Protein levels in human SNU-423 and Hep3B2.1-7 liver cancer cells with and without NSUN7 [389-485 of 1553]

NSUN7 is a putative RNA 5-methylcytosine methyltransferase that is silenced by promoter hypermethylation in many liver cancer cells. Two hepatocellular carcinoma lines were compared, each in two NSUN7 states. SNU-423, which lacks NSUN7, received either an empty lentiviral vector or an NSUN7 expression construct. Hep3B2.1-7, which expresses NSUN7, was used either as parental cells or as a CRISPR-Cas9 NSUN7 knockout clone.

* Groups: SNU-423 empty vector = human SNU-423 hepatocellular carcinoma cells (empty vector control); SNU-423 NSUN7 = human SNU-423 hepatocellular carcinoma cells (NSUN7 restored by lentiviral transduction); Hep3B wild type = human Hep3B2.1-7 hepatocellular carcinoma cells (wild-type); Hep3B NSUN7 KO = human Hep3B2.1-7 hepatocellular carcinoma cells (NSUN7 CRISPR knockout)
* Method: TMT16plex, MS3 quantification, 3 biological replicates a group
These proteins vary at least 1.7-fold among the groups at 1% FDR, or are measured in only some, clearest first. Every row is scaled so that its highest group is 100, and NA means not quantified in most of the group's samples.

* Glucose-6-phosphate 1-dehydrogenase (G6PD)  SNU-423 empty vector = 100, SNU-423 NSUN7 = 96, Hep3B wild type = 49, Hep3B NSUN7 KO = 35
* Insulin-like growth factor 2 mRNA-binding protein 1 (IGF2BP1)  SNU-423 empty vector = 31, SNU-423 NSUN7 = 33, Hep3B wild type = 82, Hep3B NSUN7 KO = 100
* Ribosomal protein S6 kinase alpha-3 (RPS6KA3)  SNU-423 empty vector = 93, SNU-423 NSUN7 = 100, Hep3B wild type = 24, Hep3B NSUN7 KO = 18
* E3 ubiquitin-protein ligase Midline-1 (MID1)  SNU-423 empty vector = 99, SNU-423 NSUN7 = 100, Hep3B wild type = 32, Hep3B NSUN7 KO = 30
* Endophilin-B2 (SH3GLB2)  SNU-423 empty vector = 100, SNU-423 NSUN7 = 79, Hep3B wild type = 40, Hep3B NSUN7 KO = 27
* Protein O-glucosyltransferase 2 (POGLUT2)  SNU-423 empty vector = 36, SNU-423 NSUN7 = 36, Hep3B wild type = 100, Hep3B NSUN7 KO = 92
* Neprilysin (MME)  SNU-423 empty vector = 100, SNU-423 NSUN7 = 96, Hep3B wild type = 38, Hep3B NSUN7 KO = 35
* Selenoprotein F (SELENOF)  SNU-423 empty vector = 21, SNU-423 NSUN7 = 33, Hep3B wild type = 100, Hep3B NSUN7 KO = 80
* Phenylalanine-4-hydroxylase (PAH)  SNU-423 empty vector = 31, SNU-423 NSUN7 = 21, Hep3B wild type = 93, Hep3B NSUN7 KO = 100
* Alpha-parvin (PARVA)  SNU-423 empty vector = 100, SNU-423 NSUN7 = 71, Hep3B wild type = 30, Hep3B NSUN7 KO = 29
* Tripartite motif-containing protein 55 (TRIM55)  SNU-423 empty vector = 100, SNU-423 NSUN7 = 99, Hep3B wild type = 29, Hep3B NSUN7 KO = 36
* Phostensin (PPP1R18)  SNU-423 empty vector = 100, SNU-423 NSUN7 = 85, Hep3B wild type = 38, Hep3B NSUN7 KO = 30
* Adenosine kinase (ADK)  SNU-423 empty vector = 69, SNU-423 NSUN7 = 100, Hep3B wild type = 29, Hep3B NSUN7 KO = 30
* ADP-ribose pyrophosphatase, mitochondrial (NUDT9)  SNU-423 empty vector = 37, SNU-423 NSUN7 = 35, Hep3B wild type = 87, Hep3B NSUN7 KO = 100
* Glutathione reductase, mitochondrial (GSR)  SNU-423 empty vector = 31, SNU-423 NSUN7 = 32, Hep3B wild type = 82, Hep3B NSUN7 KO = 100
* Neurogenic locus notch homolog protein 2 (NOTCH2)  SNU-423 empty vector = 100, SNU-423 NSUN7 = 90, Hep3B wild type = 35, Hep3B NSUN7 KO = 29
* Interferon-induced protein with tetratricopeptide repeats 5 (IFIT5)  SNU-423 empty vector = 100, SNU-423 NSUN7 = 90, Hep3B wild type = 33, Hep3B NSUN7 KO = 30
* Caspase-1 (CASP1)  SNU-423 empty vector = 100, SNU-423 NSUN7 = 72, Hep3B wild type = 19, Hep3B NSUN7 KO = 20
* Propionyl-CoA carboxylase beta chain, mitochondrial (PCCB)  SNU-423 empty vector = 35, SNU-423 NSUN7 = 36, Hep3B wild type = 87, Hep3B NSUN7 KO = 100
* L-lactate dehydrogenase A chain (LDHA)  SNU-423 empty vector = 100, SNU-423 NSUN7 = 78, Hep3B wild type = 31, Hep3B NSUN7 KO = 30
* Collagen alpha-3(VI) chain (COL6A3)  SNU-423 empty vector = 100, SNU-423 NSUN7 = 91, Hep3B wild type = 41, Hep3B NSUN7 KO = 36
* Estradiol 17-beta-dehydrogenase 11 (HSD17B11)  SNU-423 empty vector = 28, SNU-423 NSUN7 = 34, Hep3B wild type = 85, Hep3B NSUN7 KO = 100
* Protein NDRG2 (NDRG2)  SNU-423 empty vector = 35, SNU-423 NSUN7 = 31, Hep3B wild type = 84, Hep3B NSUN7 KO = 100
* 55 kDa erythrocyte membrane protein (MPP1)  SNU-423 empty vector = 100, SNU-423 NSUN7 = 91, Hep3B wild type = 40, Hep3B NSUN7 KO = 32
* Proteasome subunit beta type-8 (PSMB8)  SNU-423 empty vector = 44, SNU-423 NSUN7 = 100, Hep3B wild type = 27, Hep3B NSUN7 KO = 19
* Myosin light chain kinase, smooth muscle (MYLK)  SNU-423 empty vector = 100, SNU-423 NSUN7 = 100, Hep3B wild type = 41, Hep3B NSUN7 KO = 32
* Microtubule-associated protein 1 light chain 3 beta (MAP1LC3B)  SNU-423 empty vector = 88, SNU-423 NSUN7 = 100, Hep3B wild type = 34, Hep3B NSUN7 KO = 30
* Organic anion transporter 7 (SLC22A9)  SNU-423 empty vector = 27, SNU-423 NSUN7 = 36, Hep3B wild type = 77, Hep3B NSUN7 KO = 100
* Echinoderm microtubule-associated protein-like 4 (EML4)  SNU-423 empty vector = 37, SNU-423 NSUN7 = 34, Hep3B wild type = 96, Hep3B NSUN7 KO = 100
* Complement C3 (C3)  SNU-423 empty vector = 40, SNU-423 NSUN7 = 35, Hep3B wild type = 86, Hep3B NSUN7 KO = 100
* Acyl-coenzyme A thioesterase 13 (ACOT13)  SNU-423 empty vector = 23, SNU-423 NSUN7 = 32, Hep3B wild type = 83, Hep3B NSUN7 KO = 100
* Acyl-coenzyme A thioesterase 1 (ACOT1)  SNU-423 empty vector = 32, SNU-423 NSUN7 = 35, Hep3B wild type = 87, Hep3B NSUN7 KO = 100
* Propionyl-CoA carboxylase alpha chain, mitochondrial (PCCA)  SNU-423 empty vector = 40, SNU-423 NSUN7 = 36, Hep3B wild type = 99, Hep3B NSUN7 KO = 100
* Transcription elongation factor A protein-like 3 (TCEAL3)  SNU-423 empty vector = 100, SNU-423 NSUN7 = 92, Hep3B wild type = 40, Hep3B NSUN7 KO = 24
* Inorganic pyrophosphatase 2, mitochondrial (PPA2)  SNU-423 empty vector = 24, SNU-423 NSUN7 = 25, Hep3B wild type = 85, Hep3B NSUN7 KO = 100
* Low-density lipoprotein receptor-related protein 5 (LRP5)  SNU-423 empty vector = 29, SNU-423 NSUN7 = 22, Hep3B wild type = 100, Hep3B NSUN7 KO = 76
* Zinc finger protein 629 (ZNF629)  SNU-423 empty vector = 35, SNU-423 NSUN7 = 39, Hep3B wild type = 99, Hep3B NSUN7 KO = 100
* LisH domain-containing protein ARMC9 (ARMC9)  SNU-423 empty vector = 100, SNU-423 NSUN7 = 84, Hep3B wild type = 40, Hep3B NSUN7 KO = 28
* Methylated-DNA--protein-cysteine methyltransferase (MGMT)  SNU-423 empty vector = 37, SNU-423 NSUN7 = 35, Hep3B wild type = 93, Hep3B NSUN7 KO = 100
* Collagen alpha-2(I) chain (COL1A2)  SNU-423 empty vector = 72, SNU-423 NSUN7 = 100, Hep3B wild type = 26, Hep3B NSUN7 KO = 26
* Acyl-coenzyme A thioesterase 9, mitochondrial (ACOT9)  SNU-423 empty vector = 83, SNU-423 NSUN7 = 100, Hep3B wild type = 44, Hep3B NSUN7 KO = 31
* Xaa-Pro aminopeptidase 3 (XPNPEP3)  SNU-423 empty vector = 32, SNU-423 NSUN7 = 35, Hep3B wild type = 100, Hep3B NSUN7 KO = 94
* Ganglioside GM2 activator (GM2A)  SNU-423 empty vector = 97, SNU-423 NSUN7 = 100, Hep3B wild type = 28, Hep3B NSUN7 KO = 29
* GDP-mannose 4,6 dehydratase (GMDS)  SNU-423 empty vector = 44, SNU-423 NSUN7 = 33, Hep3B wild type = 84, Hep3B NSUN7 KO = 100
* E3 ubiquitin-protein ligase LNX (LNX1)  SNU-423 empty vector = 28, SNU-423 NSUN7 = 39, Hep3B wild type = 91, Hep3B NSUN7 KO = 100
* Peroxisomal 2,4-dienoyl-CoA reductase [(3E)-enoyl-CoA-producing] (DECR2)  SNU-423 empty vector = 37, SNU-423 NSUN7 = 43, Hep3B wild type = 81, Hep3B NSUN7 KO = 100
* ADP-ribose glycohydrolase MACROD1 (MACROD1)  SNU-423 empty vector = 29, SNU-423 NSUN7 = 32, Hep3B wild type = 68, Hep3B NSUN7 KO = 100
* Malate dehydrogenase, mitochondrial (MDH2)  SNU-423 empty vector = 26, SNU-423 NSUN7 = 30, Hep3B wild type = 84, Hep3B NSUN7 KO = 100
* DnaJ homolog subfamily B member 4 (DNAJB4)  SNU-423 empty vector = 100, SNU-423 NSUN7 = 98, Hep3B wild type = 36, Hep3B NSUN7 KO = 42
* Cyclin-T2 (CCNT2)  SNU-423 empty vector = 30, SNU-423 NSUN7 = 31, Hep3B wild type = 71, Hep3B NSUN7 KO = 100
* Transgelin (TAGLN)  SNU-423 empty vector = 65, SNU-423 NSUN7 = 100, Hep3B wild type = 45, Hep3B NSUN7 KO = 27
* Major prion protein (PRNP)  SNU-423 empty vector = 64, SNU-423 NSUN7 = 100, Hep3B wild type = 32, Hep3B NSUN7 KO = 26
* Adapter SH3BGRL (SH3BGRL)  SNU-423 empty vector = 27, SNU-423 NSUN7 = 100, Hep3B wild type = 17, Hep3B NSUN7 KO = 14
* Phosphoglucomutase-1 (PGM1)  SNU-423 empty vector = 100, SNU-423 NSUN7 = 88, Hep3B wild type = 42, Hep3B NSUN7 KO = 38
* Cyclic AMP-dependent transcription factor ATF-2 (ATF2)  SNU-423 empty vector = 32, SNU-423 NSUN7 = 33, Hep3B wild type = 100, Hep3B NSUN7 KO = 89
* Ras-related protein Rab-27B (RAB27B)  SNU-423 empty vector = 87, SNU-423 NSUN7 = 100, Hep3B wild type = 39, Hep3B NSUN7 KO = 35
* Carbonic anhydrase 2 (CA2)  SNU-423 empty vector = 31, SNU-423 NSUN7 = 29, Hep3B wild type = 47, Hep3B NSUN7 KO = 100
* Glycogen phosphorylase, brain form (PYGB)  SNU-423 empty vector = 100, SNU-423 NSUN7 = 97, Hep3B wild type = 39, Hep3B NSUN7 KO = 46
* MARCKS-related protein (MARCKSL1)  SNU-423 empty vector = 34, SNU-423 NSUN7 = 24, Hep3B wild type = 100, Hep3B NSUN7 KO = 95
* EGF-like repeat and discoidin I-like domain-containing protein 3 (EDIL3)  SNU-423 empty vector = 100, SNU-423 NSUN7 = 91, Hep3B wild type = 35, Hep3B NSUN7 KO = 31
* Nicotinamide phosphoribosyltransferase (NAMPT)  SNU-423 empty vector = 97, SNU-423 NSUN7 = 100, Hep3B wild type = 36, Hep3B NSUN7 KO = 40
* Iron-sulfur clusters transporter ABCB7, mitochondrial (ABCB7)  SNU-423 empty vector = 96, SNU-423 NSUN7 = 100, Hep3B wild type = 44, Hep3B NSUN7 KO = 36
* 26S proteasome non-ATPase regulatory subunit 10 (PSMD10)  SNU-423 empty vector = 100, SNU-423 NSUN7 = 97, Hep3B wild type = 46, Hep3B NSUN7 KO = 40
* UDP-N-acetylhexosamine pyrophosphorylase (UAP1)  SNU-423 empty vector = 84, SNU-423 NSUN7 = 100, Hep3B wild type = 35, Hep3B NSUN7 KO = 38
* Collagen alpha-1(V) chain (COL5A1)  SNU-423 empty vector = 98, SNU-423 NSUN7 = 100, Hep3B wild type = 42, Hep3B NSUN7 KO = 34
* ATPase MORC2 (MORC2)  SNU-423 empty vector = 38, SNU-423 NSUN7 = 36, Hep3B wild type = 72, Hep3B NSUN7 KO = 100
* Beta-mannosidase (MANBA)  SNU-423 empty vector = 42, SNU-423 NSUN7 = 34, Hep3B wild type = 92, Hep3B NSUN7 KO = 100
* Nucleotidyltransferase MB21D2 (MB21D2)  SNU-423 empty vector = 100, SNU-423 NSUN7 = 78, Hep3B wild type = 30, Hep3B NSUN7 KO = 27
* Isocitrate dehydrogenase [NADP] cytoplasmic (IDH1)  SNU-423 empty vector = 31, SNU-423 NSUN7 = 29, Hep3B wild type = 76, Hep3B NSUN7 KO = 100
* Protein jagged-1 (JAG1)  SNU-423 empty vector = 36, SNU-423 NSUN7 = 32, Hep3B wild type = 98, Hep3B NSUN7 KO = 100
* Ras-related protein R-Ras (RRAS)  SNU-423 empty vector = 100, SNU-423 NSUN7 = 90, Hep3B wild type = 44, Hep3B NSUN7 KO = 36
* Collagen alpha-1(XVIII) chain (COL18A1)  SNU-423 empty vector = 38, SNU-423 NSUN7 = 31, Hep3B wild type = 100, Hep3B NSUN7 KO = 90
* Interferon-induced, double-stranded RNA-activated protein kinase (EIF2AK2)  SNU-423 empty vector = 98, SNU-423 NSUN7 = 100, Hep3B wild type = 39, Hep3B NSUN7 KO = 37
* Spectrin alpha chain, non-erythrocytic 1 (SPTAN1)  SNU-423 empty vector = 32, SNU-423 NSUN7 = 34, Hep3B wild type = 91, Hep3B NSUN7 KO = 100
* SWI/SNF-related matrix-associated actin-dependent regulator of chromatin subfamily A containing DEAD/H box 1 (SMARCAD1)  SNU-423 empty vector = 30, SNU-423 NSUN7 = 38, Hep3B wild type = 100, Hep3B NSUN7 KO = 89
* Ezrin (EZR)  SNU-423 empty vector = 96, SNU-423 NSUN7 = 100, Hep3B wild type = 37, Hep3B NSUN7 KO = 37
* Tripartite motif-containing protein 16 (TRIM16)  SNU-423 empty vector = 100, SNU-423 NSUN7 = 90, Hep3B wild type = 32, Hep3B NSUN7 KO = 24
* Small acidic protein (SMAP)  SNU-423 empty vector = 36, SNU-423 NSUN7 = 33, Hep3B wild type = 84, Hep3B NSUN7 KO = 100
* E3 ubiquitin-protein ligase CHIP (STUB1)  SNU-423 empty vector = 100, SNU-423 NSUN7 = 85, Hep3B wild type = 38, Hep3B NSUN7 KO = 44
* NFX1-type zinc finger-containing protein 1 (ZNFX1)  SNU-423 empty vector = 100, SNU-423 NSUN7 = 89, Hep3B wild type = 44, Hep3B NSUN7 KO = 38
* Nucleoside diphosphate kinase, mitochondrial (NME4)  SNU-423 empty vector = 36, SNU-423 NSUN7 = 31, Hep3B wild type = 100, Hep3B NSUN7 KO = 97
* Integrin alpha-7 (ITGA7)  SNU-423 empty vector = 82, SNU-423 NSUN7 = 100, Hep3B wild type = 35, Hep3B NSUN7 KO = 35
* G-protein coupled receptor 143 (GPR143)  SNU-423 empty vector = 23, SNU-423 NSUN7 = 23, Hep3B wild type = 100, Hep3B NSUN7 KO = 51
* Prolyl 4-hydroxylase subunit alpha-2 (P4HA2)  SNU-423 empty vector = 80, SNU-423 NSUN7 = 100, Hep3B wild type = 40, Hep3B NSUN7 KO = 38
* Plasma serine protease inhibitor (SERPINA5)  SNU-423 empty vector = 37, SNU-423 NSUN7 = 30, Hep3B wild type = 100, Hep3B NSUN7 KO = 92
* Transmembrane protein 126A (TMEM126A)  SNU-423 empty vector = 39, SNU-423 NSUN7 = 40, Hep3B wild type = 93, Hep3B NSUN7 KO = 100
* Sodium/potassium-transporting ATPase subunit beta-3 (ATP1B3)  SNU-423 empty vector = 92, SNU-423 NSUN7 = 100, Hep3B wild type = 45, Hep3B NSUN7 KO = 39
* Proton-coupled folate transporter (SLC46A1)  SNU-423 empty vector = 16, SNU-423 NSUN7 = 25, Hep3B wild type = 59, Hep3B NSUN7 KO = 100
* LIM domain-containing protein 2 (LIMD2)  SNU-423 empty vector = 28, SNU-423 NSUN7 = 21, Hep3B wild type = 100, Hep3B NSUN7 KO = 84
* ADP-ribosylation factor-like protein 3 (ARL3)  SNU-423 empty vector = 54, SNU-423 NSUN7 = 100, Hep3B wild type = 27, Hep3B NSUN7 KO = 25
* Liver carboxylesterase 1 (CES1)  SNU-423 empty vector = 99, SNU-423 NSUN7 = 100, Hep3B wild type = 33, Hep3B NSUN7 KO = 17
* ERO1-like protein beta (ERO1B)  SNU-423 empty vector = 100, SNU-423 NSUN7 = 82, Hep3B wild type = 29, Hep3B NSUN7 KO = 23
* B-cell receptor-associated protein 29 (BCAP29)  SNU-423 empty vector = 100, SNU-423 NSUN7 = 73, Hep3B wild type = 29, Hep3B NSUN7 KO = 33
* Ubiquitin domain-containing protein 1 (UBTD1)  SNU-423 empty vector = 61, SNU-423 NSUN7 = 100, Hep3B wild type = 31, Hep3B NSUN7 KO = 24
* E3 ubiquitin-protein ligase TRIM21 (TRIM21)  SNU-423 empty vector = 100, SNU-423 NSUN7 = 97, Hep3B wild type = 41, Hep3B NSUN7 KO = 35
* Protein disulfide-isomerase A2 (PDIA2)  SNU-423 empty vector = 37, SNU-423 NSUN7 = 28, Hep3B wild type = 77, Hep3B NSUN7 KO = 100
* Transmembrane emp24 domain-containing protein 3 (TMED3)  SNU-423 empty vector = 38, SNU-423 NSUN7 = 46, Hep3B wild type = 100, Hep3B NSUN7 KO = 95